== Cecal metabolites of gnotobiotic mice with a defined three-member microbiota, uninfected or infected with toxigenic or toxin-deficient Clostridioides difficile R20291 ==

Germ-free Swiss Webster mice were first colonized with Bacteroides thetaiotaomicron, Clostridium sporogenes and Escherichia coli. They were then either left uninfected or infected with C. difficile R20291, using either the wild-type hypervirulent strain or an isogenic mutant lacking toxins A, B and binary toxin (CDT). Cecal contents were taken five days later and profiled by untargeted GC-TOF mass spectrometry after silylation. Comparing the two infected groups separates effects of C. difficile colonization itself from effects of toxin-driven gut inflammation.

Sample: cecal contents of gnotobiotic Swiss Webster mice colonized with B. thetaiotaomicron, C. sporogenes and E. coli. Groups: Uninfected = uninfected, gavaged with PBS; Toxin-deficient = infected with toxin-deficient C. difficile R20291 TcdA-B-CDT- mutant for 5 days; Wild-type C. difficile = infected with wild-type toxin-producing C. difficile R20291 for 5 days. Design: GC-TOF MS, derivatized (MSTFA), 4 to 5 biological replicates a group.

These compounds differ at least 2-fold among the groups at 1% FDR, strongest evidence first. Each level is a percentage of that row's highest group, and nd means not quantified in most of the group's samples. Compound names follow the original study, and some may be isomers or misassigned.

Arabitol: Uninfected = 100, Toxin-deficient = 1, Wild-type C. difficile = 3; Xylitol: Uninfected = 100, Toxin-deficient = 4, Wild-type C. difficile = 3; Levoglucosan: Uninfected = 100, Toxin-deficient = 6, Wild-type C. difficile = 9; Lyxitol: Uninfected = 100, Toxin-deficient = 1, Wild-type C. difficile = 1; 2-Hydroxyglutaric acid: Uninfected = 75, Toxin-deficient = 100, Wild-type C. difficile = 6; Pentitol: Uninfected = 100, Toxin-deficient = 16, Wild-type C. difficile = 9; N-Acetylaspartic acid: Uninfected = 100, Toxin-deficient = 52, Wild-type C. difficile = 9; Oleic acid: Uninfected = 91, Toxin-deficient = 100, Wild-type C. difficile = 8; Orotic acid: Uninfected = 100, Toxin-deficient = 69, Wild-type C. difficile = 14; Indole-3-acetic acid: Uninfected = 7, Toxin-deficient = 100, Wild-type C. difficile = 24; Galactinol: Uninfected = 5, Toxin-deficient = 8, Wild-type C. difficile = 100; Gentiobiose: Uninfected = 17, Toxin-deficient = 7, Wild-type C. difficile = 100; Succinic acid: Uninfected = 100, Toxin-deficient = 30, Wild-type C. difficile = 14; Inositol 4-phosphate: Uninfected = 44, Toxin-deficient = 100, Wild-type C. difficile = 12; Hydrocinnamic acid: Uninfected = 71, Toxin-deficient = 17, Wild-type C. difficile = 100; 3-Aminoglutaric acid: Uninfected = 33, Toxin-deficient = 100, Wild-type C. difficile = 18; 2-Aminobutyric acid: Uninfected = 17, Toxin-deficient = 27, Wild-type C. difficile = 100; 3-(4-Hydroxyphenyl)propionic acid: Uninfected = 62, Toxin-deficient = 18, Wild-type C. difficile = 100; Glycerol 2-phosphate: Uninfected = 100, Toxin-deficient = 26, Wild-type C. difficile = 25; Malic acid: Uninfected = 100, Toxin-deficient = 69, Wild-type C. difficile = 16; 4-Hydroxybutyric acid: Uninfected = 25, Toxin-deficient = 100, Wild-type C. difficile = 44; Nicotinic acid: Uninfected = 73, Toxin-deficient = 100, Wild-type C. difficile = 20; Aspartic acid: Uninfected = 77, Toxin-deficient = 100, Wild-type C. difficile = 29; Ethanolamine phosphate: Uninfected = 82, Toxin-deficient = 100, Wild-type C. difficile = 27; Homocystine: Uninfected = 74, Toxin-deficient = 100, Wild-type C. difficile = 31; Allantoic acid: Uninfected = 27, Toxin-deficient = 27, Wild-type C. difficile = 100; Pentonic acid: Uninfected = 86, Toxin-deficient = 100, Wild-type C. difficile = 39; Fumaric acid: Uninfected = 91, Toxin-deficient = 100, Wild-type C. difficile = 41; Pyroglutamic acid: Uninfected = 79, Toxin-deficient = 100, Wild-type C. difficile = 45; Mannonic acid: Uninfected = 72, Toxin-deficient = 100, Wild-type C. difficile = 40.
Glutaric acid: Uninfected = 100, Toxin-deficient = 95, Wild-type C. difficile = 48; Pyruvic acid: Uninfected = 47, Toxin-deficient = 52, Wild-type C. difficile = 100; Isopentadecanoic acid: Uninfected = 79, Toxin-deficient = 100, Wild-type C. difficile = 44; Conduritol B epoxide: Uninfected = 100, Toxin-deficient = 99, Wild-type C. difficile = 49; Glutamic acid: Uninfected = 100, Toxin-deficient = 91, Wild-type C. difficile = 49; Ribonic acid: Uninfected = 100, Toxin-deficient = 67, Wild-type C. difficile = 49.

The pentitols arabitol, xylitol and lyxitol, along with succinic acid, are highest in uninfected mice and much lower in both infected groups. This fits with C. difficile consuming them whether or not it makes toxin. The disaccharide gentiobiose and galactinol peak only with toxigenic infection, and indole-3-acetic acid peaks with the toxin-deficient strain. Because cecal contents were scarce in the hypervirulent infection, two of the wild-type samples are feces rather than cecal contents, so some of that group's differences may reflect sampling site.